**Protein levels in Rhodotorula toruloides grown on xylose across growth phases, light irradiation and a hydrogen peroxide-adapted strain (rows 1–188 of 753)**

Rhodotorula toruloides is an oleaginous red yeast that makes lipids and carotenoids. Here it was grown in batch bioreactors on xylose as the sole carbon source, and cells were sampled at several points. The parental strain was sampled under reference conditions during exponential growth with excess nitrogen, in the nitrogen-limited phase, and in early stationary phase, and also under continuous white LED light. A strain evolved in the laboratory to tolerate hydrogen peroxide was grown with 20 mmol/L H2O2 and sampled in exponential and stationary phase; light and peroxide both impose oxidative stress, which the study used to raise carotenoid and lipid production.

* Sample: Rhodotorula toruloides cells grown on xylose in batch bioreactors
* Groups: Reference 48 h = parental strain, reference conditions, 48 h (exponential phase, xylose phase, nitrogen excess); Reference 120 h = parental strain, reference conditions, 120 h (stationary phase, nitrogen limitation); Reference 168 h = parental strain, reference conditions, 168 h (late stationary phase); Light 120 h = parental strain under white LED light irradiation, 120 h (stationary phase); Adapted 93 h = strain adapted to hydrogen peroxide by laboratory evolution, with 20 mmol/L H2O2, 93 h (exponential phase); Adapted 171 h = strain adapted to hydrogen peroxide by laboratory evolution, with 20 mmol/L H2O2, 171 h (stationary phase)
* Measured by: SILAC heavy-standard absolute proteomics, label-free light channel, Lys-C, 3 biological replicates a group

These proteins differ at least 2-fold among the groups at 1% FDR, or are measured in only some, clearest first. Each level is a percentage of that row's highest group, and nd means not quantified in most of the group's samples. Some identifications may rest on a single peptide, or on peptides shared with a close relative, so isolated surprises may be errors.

| Gene | Name | Reference 48 h | Reference 120 h | Reference 168 h | Light 120 h | Adapted 93 h | Adapted 171 h |
| --- | --- | --- | --- | --- | --- | --- | --- |
| RHTO_01370 | Catalase | 3 | 20 | 22 | 17 | 40 | 100 |
| RHTO_00154 | Uncharacterized protein | <1 | 11 | 9 | 21 | 27 | 100 |
| RHTO_06468 | Inositol-3-phosphate synthase | 100 | 5 | 3 | 5 | 85 | 16 |
| RHTO_07434 | HAM1-like N-terminal domain-containing protein | 5 | 53 | 67 | 54 | 32 | 100 |
| RHTO_08131 | Short-chain dehydrogenase/reductase SDR family protein | 4 | 13 | 18 | 10 | 57 | 100 |
| RHTO_06849 | Uncharacterized protein | <1 | 56 | 39 | 33 | 18 | 100 |
| RHTO_03982 | Proteophosphoglycan ppg4 | 7 | 65 | 86 | 64 | 55 | 100 |
| RHTO_00203 | Allergen | 3 | 19 | 18 | 11 | 58 | 100 |
| RHTO_00747 | Allergen | 3 | 59 | 74 | 31 | 43 | 100 |
| RHTO_04685 | Alcohol dehydrogenase | 6 | 46 | 53 | 59 | 38 | 100 |
| RHTO_03558 | Proteophosphoglycan ppg4 | 8 | 69 | 96 | 64 | 31 | 100 |
| RHTO_05068 | Uncharacterized protein | 7 | 75 | 100 | 81 | 8 | 25 |
| RHTO_04283 | NADH dehydrogenase [ubiquinone] 1 alpha subcomplex subunit 4 | 2 | 65 | 100 | 98 | 4 | 35 |
| RHTO_07889 | Zinc-type alcohol dehydrogenase | 5 | 56 | 63 | 47 | 41 | 100 |
| RHTO_04675 | Hva1_TUDOR domain-containing protein | 5 | 48 | 43 | 52 | 41 | 100 |
| RHTO_00290 | Protein rds1 | 7 | 42 | 47 | 100 | 17 | 60 |
| RHTO_05461 | Glucose-repressible protein Grg1 | 11 | 67 | 74 | 72 | 61 | 100 |
| RHTO_07881 | Uncharacterized protein | 12 | 96 | 100 | 72 | 11 | 37 |
| RHTO_01105 | Uncharacterized protein | 9 | 78 | 100 | 70 | 29 | 73 |
| RHTO_05268 | SigF-like NTF2-like domain-containing protein | 9 | 63 | 100 | 71 | 13 | 86 |
| RHTO_05399 | Uncharacterized protein | 14 | 85 | 100 | 81 | 28 | 94 |
| RHTO_07163 | Uncharacterized protein | 4 | 68 | 100 | 63 | 5 | 39 |
| RHTO_03685 | MFS monosaccharide transporter | 95 | 19 | 11 | 21 | 100 | 22 |
| RHTO_07844 | D-arabinitol dehydrogenase | 100 | 22 | 15 | 20 | 69 | 25 |
| RHTO_03397 | Proteophosphoglycan ppg4 | 12 | 72 | 100 | 67 | 41 | 77 |
| RHTO_02024 | Uncharacterized protein | 8 | 73 | 100 | 79 | 14 | 64 |
| RHTO_06445 | Ribonucleoside-diphosphate reductase | 97 | 17 | 11 | 21 | 100 | 17 |
| RHTO_05768 | Isocitrate lyase | 21 | 81 | 100 | 68 | 19 | 37 |
| RHTO_07236 | Phenazine biosynthesis PhzC/PhzF family protein | 100 | 17 | 11 | 19 | 56 | 10 |
| RHTO_02711 | Uncharacterized protein | 12 | 67 | 75 | 76 | 46 | 100 |
| RHTO_03699 | 60S ribosomal protein l28 | 14 | 69 | 100 | 75 | 14 | 22 |
| RHTO_04781 | ThiJ/PfpI domain protein | 20 | 82 | 100 | 95 | 27 | 61 |
| RHTO_07593 | Uncharacterized protein | 10 | 42 | 44 | 27 | 20 | 100 |
| RHTO_06149 | NmrA-like domain containing protein | 18 | 75 | 92 | 84 | 37 | 100 |
| RHTO_05460 | Glucose-repressible protein Grg1 | 8 | 77 | 100 | 69 | 29 | 60 |
| RHTO_00769 | HAD-superfamily hydrolase, subfamily IIB | 17 | 49 | 43 | 49 | 39 | 100 |
| RHTO_05523 | C-signal | 57 | 31 | 21 | 32 | 100 | 76 |
| RHTO_01970 | Xylitol dehydrogenase | 100 | 28 | 18 | 26 | 72 | 24 |
| RHTO_06480 | Rhodocoxin reductase | 22 | 53 | 57 | 84 | 60 | 100 |
| RHTO_07625 | mRNA stability protein | 18 | 78 | 99 | 87 | 33 | 100 |
| RHTO_07880 | CsbD-like family protein | 16 | 97 | 95 | 85 | 43 | 100 |
| RHTO_02327 | DNA helicase | 100 | 26 | 8 | 27 | 72 | 20 |
| RHTO_00694 | Fasciclin domain family protein | 11 | 62 | 75 | 78 | 22 | 100 |
| RHTO_03922 | Elongation factor 1-gamma | 100 | 29 | 19 | 32 | 88 | 34 |
| RHTO_02467 | Uncharacterized protein | 22 | 87 | 100 | 81 | 23 | 49 |
| RHTO_00661 | Zinc alcohol dehydrogenase | 12 | 59 | 65 | 52 | 27 | 100 |
| RHTO_02697 | Elongation factor 3 | 100 | 22 | 19 | 24 | 80 | 27 |
| RHTO_02079 | Adenylyl-sulfate kinase | 76 | 31 | 27 | 33 | 100 | 53 |
| RHTO_04595 | Proteophosphoglycan ppg1 | 25 | 47 | 54 | 46 | 73 | 100 |
| RHTO_01534 | PH domain containing protein | 25 | 86 | 100 | 86 | 33 | 99 |
| RHTO_01629 | L-iditol 2-dehydrogenase | 100 | 32 | 23 | 30 | 79 | 27 |
| RHTO_00183 | Proteophosphoglycan ppg4 | 19 | 84 | 100 | 78 | 43 | 79 |
| RHTO_02511 | Phosphatidylethanolamine-binding protein | 7 | 75 | 100 | 58 | 38 | 64 |
| RHTO_02544 | Protein of glutathione-dependent formaldehyde-activating protein family | 6 | 30 | 29 | 24 | 53 | 100 |
| RHTO_06123 | Endothelin-converting enzyme, metalloendopeptidase | 21 | 73 | 100 | 81 | 23 | 79 |
| RHTO_02266 | Amidase family protein | 25 | 74 | 100 | 75 | 21 | 47 |
| RHTO_00373 | L-xylulose reductase | 100 | 37 | 26 | 36 | 94 | 41 |
| RHTO_01695 | Adenosylhomocysteinase | 91 | 29 | 27 | 33 | 100 | 40 |
| RHTO_00225 | Glutathione peroxidase | 22 | 75 | 76 | 100 | 30 | 88 |
| RHTO_02029 | Galactose-proton symport | 91 | 11 | 8 | 9 | 100 | nd |
| RHTO_02581 | Histone H1/H5 | 21 | 86 | 100 | 80 | 24 | 27 |
| RHTO_03169 | Uncharacterized protein | 12 | 89 | 100 | 88 | 21 | 76 |
| RHTO_01252 | C-22 sterol desaturase | 100 | 15 | nd | 17 | 94 | 20 |
| RHTO_06344 | Blue-light-inducible Bli-3 protein | 21 | 62 | 74 | 66 | 65 | 100 |
| RHTO_07832 | DNA helicase | 100 | 21 | 14 | 27 | 62 | 15 |
| RHTO_01678 | Uncharacterized protein | 22 | 97 | 100 | 86 | 51 | 80 |
| RHTO_04566 | Ketol-acid reductoisomerase | 83 | 33 | 31 | 33 | 100 | 50 |
| RHTO_06926 | PH domain containing protein | 27 | 82 | 100 | 81 | 58 | 87 |
| MEF1 | Elongation factor G, mitochondrial | 95 | 27 | 22 | 28 | 100 | 46 |
| RHTO_04526 | Phospholipase | 26 | 75 | 100 | 73 | 25 | 58 |
| RHTO_07813 | Saccharopepsin | 25 | 81 | 82 | 87 | 41 | 100 |
| RHTO_06555 | Aldo/keto reductase | 100 | 20 | 14 | 22 | 33 | 12 |
| RHTO_02628 | Pyruvate carboxylase | 33 | 92 | 100 | 92 | 33 | 93 |
| RHTO_08140 | Mitochondrial carrier protein | 36 | 80 | 87 | 100 | 26 | 52 |
| RHTO_06717 | Homoisocitrate dehydrogenase | 72 | 33 | 33 | 35 | 100 | 60 |
| RHTO_00185 | Globin domain containing protein | 46 | 34 | 23 | 34 | 70 | 100 |
| RHTO_06370 | Uncharacterized protein | 28 | 91 | 100 | 86 | 27 | 62 |
| RHTO_03712 | DUF89 domain protein | 24 | 59 | 67 | 75 | 48 | 100 |
| RHTO_05458 | Dienelactone hydrolase family protein | 39 | 28 | 26 | 29 | 100 | 81 |
| RHTO_04405 | Isoleucyl-trna synthetase | 100 | 33 | 30 | 33 | 76 | 32 |
| RHTO_07080 | S-adenosylmethionine synthase | 99 | 36 | 32 | 40 | 100 | 47 |
| RHTO_06683 | Uncharacterized protein | 11 | 69 | 100 | 49 | 20 | 24 |
| RHTO_02888 | Uncharacterized protein | 20 | 40 | 44 | 40 | 68 | 100 |
| RHTO_00031 | Uncharacterized protein | 16 | 71 | 100 | 70 | 23 | 94 |
| RHTO_03874 | Gly-Xaa carboxypeptidase | 22 | 75 | 100 | 55 | 25 | 80 |
| RHTO_03291 | Uncharacterized protein | 33 | 74 | 93 | 71 | 91 | 100 |
| RHTO_06504 | Beta-lactamase-like protein | 29 | 89 | 99 | 81 | 30 | 100 |
| RHTO_05516 | Urease | 13 | 52 | 57 | 50 | 30 | 100 |
| RHTO_00086 | Uncharacterized protein | 16 | 82 | 100 | 70 | 38 | 71 |
| RHTO_02028 | Short-chain dehydrogenase/reductase SDR family protein | 11 | 8 | 9 | 9 | 84 | 100 |
| RHTO_04355 | Glutamate carboxypeptidase II | 27 | 59 | 58 | 50 | 62 | 100 |
| RHTO_00397 | Acyl-CoA dehydrogenase | 32 | 95 | 100 | 99 | 23 | 48 |
| RHTO_04602 | Phytoene dehydrogenase | 23 | 29 | 25 | 35 | 100 | 83 |
| RHTO_00949 | Pyridoxal 4-dehydrogenase | 100 | 39 | 26 | 36 | 66 | 40 |
| RHTO_02113 | Sulfite reductase (NADPH) hemoprotein beta-component | 89 | 39 | 35 | 43 | 100 | 53 |
| RHTO_00459 | Tropine dehydrogenase | 26 | 22 | 29 | 20 | 72 | 100 |
| RHTO_02531 | Valyl-tRNA synthetase | 100 | 36 | 33 | 36 | 63 | 31 |
| RHTO_01338 | Profilin | 31 | 61 | 66 | 58 | 54 | 100 |
| RHTO_06581 | Multifunctional beta-oxidation protein | 45 | 91 | 100 | 84 | 35 | 40 |
| RHTO_03046 | Fructose-1,6-bisphosphatase I | 33 | 62 | 67 | 64 | 50 | 100 |
| RHTO_07799 | Exopolyphosphatase | 17 | 31 | 80 | 85 | 19 | 100 |
| RHTO_00673 | Glutamine synthetase | 30 | 67 | 70 | 64 | 36 | 100 |
| RHTO_00709 | Uncharacterized protein | 30 | 65 | 67 | 60 | 53 | 100 |
| RHTO_03763 | Thioredoxin | 32 | 97 | 97 | 100 | 40 | 73 |
| RHTO_00671 | Cell division control protein Cdc28 | 70 | 23 | 20 | 27 | 100 | 34 |
| RHTO_03062 | Alcohol dehydrogenase | 38 | 86 | 100 | 87 | 30 | 51 |
| RHTO_04829 | DNA ligase | 60 | 10 | 8 | 7 | 100 | 7 |
| RHTO_04227 | Uncharacterized protein | 16 | 45 | 43 | 100 | 19 | 33 |
| RHTO_06780 | Elongation factor 3 | 92 | 38 | 29 | 37 | 100 | 64 |
| NIP1 | Eukaryotic translation initiation factor 3 subunit C | 100 | 42 | 41 | 43 | 82 | 36 |
| RHTO_01533 | Two-component system, chemotaxis family, sensor kinase Cph1 | 47 | 56 | 73 | 22 | 99 | 100 |
| RHTO_00781 | Cytochrome b5 | 30 | 66 | 67 | 63 | 64 | 100 |
| RHTO_06020 | Class II aldolase/adducin domain containing protein | 22 | 100 | 88 | 87 | 22 | 29 |
| RHTO_04671 | Dipeptidase | 20 | 71 | 78 | 90 | 27 | 100 |
| RHTO_00592 | Uncharacterized protein | 36 | 89 | 100 | 87 | 79 | 98 |
| RHTO_01922 | Alcohol dehydrogenase (NADP+) | 100 | 50 | 28 | 47 | 92 | 61 |
| RHTO_01114 | Diamine N-acetyltransferase | 100 | 48 | 34 | 43 | 90 | 50 |
| RHTO_07106 | Acetyl-CoA hydrolase | 32 | 91 | 74 | 100 | 39 | 80 |
| RHTO_04589 | Peptide-methionine (R)-S-oxide reductase | 33 | 63 | 63 | 67 | 58 | 100 |
| RHTO_06085 | Bulb-type lectin domain containing protein | 25 | 71 | 94 | 83 | 27 | 100 |
| RHTO_01903 | Carnitine O-acetyltransferase | 33 | 88 | 100 | 86 | 53 | 76 |
| RHTO_01781 | DNA helicase | 100 | 27 | 20 | 35 | 85 | 24 |
| RHTO_01131 | DnaJ family protein | 100 | 29 | 17 | 26 | 95 | 25 |
| RHTO_01211 | DNA/RNA helicase, DEAD/DEAH box type | 100 | 28 | 27 | 27 | 46 | 21 |
| RHTO_02536 | Saccharopine dehydrogenase / Homospermidine synthase family protein | 20 | 88 | 100 | 77 | 24 | 77 |
| RHTO_03911 | Delta-9 fatty acid desaturase | 85 | 67 | 17 | 74 | 100 | 23 |
| RHTO_05999 | Sidoreflexin | 73 | 26 | 24 | 32 | 100 | 54 |
| RHTO_06514 | Uncharacterized protein | 35 | 93 | 100 | 98 | 63 | 84 |
| RHTO_01960 | Phenylalanine ammonia-lyase | 100 | 40 | 26 | 46 | 77 | 25 |
| RHTO_05514 | Phytanoyl-CoA dioxygenase family protein | 30 | 44 | 45 | 45 | 58 | 100 |
| RHTO_07690 | Nuclear segregation protein Bfr1 | 100 | 48 | 47 | 49 | 86 | 37 |
| RHTO_01647 | DUF947 family protein | nd | 33 | nd | 3 | nd | 100 |
| RHTO_00641 | Aldo/keto reductase | 48 | 39 | 30 | 42 | 100 | 60 |
| RHTO_04696 | Extracellular metalloproteinase | 55 | 95 | 16 | 100 | 64 | 43 |
| RHTO_07118 | 3-ketoacyl-coA thiolase peroxisomal A | 51 | 86 | 100 | 73 | 34 | 34 |
| RHTO_04330 | Thiamine biosynthesis protein Nmt1 | 40 | 32 | 18 | 38 | 100 | 32 |
| RHTO_02458 | Carbohydrate-Binding Module Family 48 protein | 35 | 79 | 100 | 72 | 42 | 72 |
| RHTO_00602 | Aldo-keto reductase | 100 | 33 | 20 | 30 | 86 | 37 |
| RHTO_00950 | Protein of carbohydrate kinase, FGGY type family | 100 | 45 | 36 | 42 | 78 | 42 |
| RHTO_03293 | Mitochondrial inner membrane protein 1 | 28 | 100 | 89 | 83 | 92 | 97 |
| RHTO_06703 | Mitochondrial carrier protein, GTP/GDP transporter | 85 | 41 | 32 | 38 | 100 | 60 |
| RHTO_07364 | Ribosome assembly protein 1 | 100 | 32 | 32 | 31 | 49 | 27 |
| RHTO_06807 | Zuotin | 80 | 43 | 36 | 41 | 100 | 56 |
| RHTO_03075 | Aryl-alcohol dehydrogenase | 100 | 45 | 34 | 42 | 95 | 64 |
| RHTO_04933 | Thioredoxin-like fold domain protein | 38 | 85 | 88 | 82 | 46 | 100 |
| RHTO_06960 | Protein of glucose/ribitol dehydrogenase family | 33 | 78 | 96 | 100 | 38 | 79 |
| RHTO_06569 | Expansin family protein | 99 | 42 | 29 | 48 | 100 | 38 |
| RHTO_01459 | Malate synthase | 35 | 90 | 100 | 82 | 44 | 64 |
| RHTO_03109 | 2-isopropylmalate synthase | 74 | 42 | 48 | 41 | 100 | 52 |
| RHTO_08083 | Stress responsive A/B barrel domain containing protein | 100 | 58 | 38 | 56 | 49 | 30 |
| RHTO_06241 | FAD linked oxidase | 33 | 86 | 100 | 98 | 23 | 44 |
| RHTO_00613 | Alpha-mannosidase, glycoside hydrolase family 38 protein | 36 | 99 | 87 | 100 | 36 | 93 |
| RHTO_00733 | Actin-binding, cofilin/tropomyosin type domain containing protein | 59 | 46 | 37 | 41 | 100 | 70 |
| RHTO_02988 | C-1-tetrahydrofolate synthase | 70 | 43 | 33 | 43 | 100 | 73 |
| RHTO_05854 | Protein of heat shock protein 70 family | 76 | 37 | 35 | 37 | 100 | 51 |
| RHTO_04673 | Differentiation regulator, Nrd1 | 100 | 49 | 38 | 48 | 76 | 43 |
| RHTO_03834 | Uncharacterized protein | 21 | 93 | 83 | 80 | 73 | 100 |
| RHTO_01391 | Salivary gland secretion 1 | 18 | 50 | 94 | 100 | 30 | 64 |
| RHTO_00609 | Ubiquitin-like domain-containing protein | 26 | 81 | 100 | 84 | 34 | 79 |
| RHTO_03963 | Xylose reductase | 100 | 45 | 39 | 49 | 92 | 49 |
| RHTO_00205 | Biotin synthase | 100 | 34 | 24 | 44 | 79 | 31 |
| RHTO_02616 | O-acetylhomoserine aminocarboxypropyltransferase | 100 | 55 | 80 | 68 | 44 | 23 |
| RHTO_01349 | Lactam utilization protein LamB | 10 | 43 | 69 | 99 | 17 | 100 |
| RHTO_01329 | Triosephosphate isomerase | 38 | 63 | 63 | 62 | 62 | 100 |
| RHTO_07378 | Multifunctional fusion protein | 37 | 87 | 100 | 96 | 35 | 78 |
| RHTO_04043 | Histone H3 | 34 | 95 | 100 | 79 | 42 | 62 |
| RHTO_02103 | Thioredoxin fold domain protein | 89 | 29 | 32 | 27 | 100 | 59 |
| RHTO_01389 | Lipase, class 3 | 16 | 71 | 100 | 63 | 23 | 94 |
| RHTO_07415 | Protein of Uncharacterized protein family UPF0390 | 17 | 100 | 72 | 84 | 16 | 59 |
| RHTO_05715 | Protein arginine N-methyltransferase 1 | 100 | 43 | 41 | 42 | 82 | 39 |
| RHTO_05000 | Histone-like transcription factor (CBF/NF-Y) | 38 | 96 | 100 | 89 | 38 | 85 |
| RHTO_05117 | Peroxiredoxin (Alkyl hydroperoxide reductase subunit C) | 100 | 46 | 34 | 47 | 98 | 95 |
| RHTO_02934 | Eukaryotic translation initiation factor 3 subunit L | 100 | 45 | 35 | 39 | 82 | 28 |
| RHTO_04310 | Aldehyde dehydrogenase | 53 | 81 | 100 | 78 | 41 | 31 |
| MET3 | Sulfate adenylyltransferase | 100 | 44 | 34 | 47 | 89 | 51 |
| RHTO_03853 | Acyl-CoA-binding protein, ACBP | 38 | 100 | 97 | 97 | 47 | 83 |
| RHTO_03328 | Nucleosome binding protein (Nhp6a) | 40 | 96 | 100 | 85 | 47 | 72 |
| RHTO_06802 | Salicylate hydroxylase | 67 | 39 | 26 | 41 | 100 | 82 |
| RHTO_02573 | Peptidyl-prolyl cis-trans isomerase | 38 | 86 | 87 | 82 | 48 | 100 |
| RHTO_07691 | 5-methyltetrahydropteroyltriglutamate-homocysteine S-methyltransferase | 95 | 43 | 41 | 46 | 100 | 50 |
| RHTO_03915 | ATP citrate synthase | 30 | 97 | 66 | 100 | 32 | 85 |
| RHTO_04759 | C2 domain protein | 29 | 80 | 100 | 79 | 54 | 66 |
| RHTO_06022 | ATP-binding cassette, sub-family E, member 1 | 100 | 42 | 35 | 41 | 75 | 44 |
| TIF32 | Eukaryotic translation initiation factor 3 subunit A | 100 | 51 | 49 | 51 | 83 | 43 |
| RHTO_05174 | Tricalbin | 33 | 84 | 100 | 86 | 45 | 89 |
| RHTO_04747 | Quinone oxidoreductase | 23 | 96 | 96 | 100 | 24 | 47 |
| RHTO_03865 | Cytochrome P450, family 51 (Sterol 14-demethylase) | 100 | 31 | 32 | 32 | 86 | 40 |
| RHTO_03444 | Gluconate 5-dehydrogenase | 42 | 85 | 82 | 87 | 63 | 100 |

Catalase is highest in the peroxide-adapted strain in stationary phase, which fits growth under hydrogen peroxide. Proteins tied to growth and DNA synthesis, including inositol-3-phosphate synthase, ribonucleoside-diphosphate reductase and DNA ligase, peak in the two exponential-phase samples, as do an MFS monosaccharide transporter and D-arabinitol dehydrogenase, while the glyoxylate-cycle enzyme isocitrate lyase rises in the nitrogen-limited and stationary samples. The adapted-strain samples differ from the reference in strain background, peroxide exposure and sampling time at once, so their differences cannot be assigned to any one of these.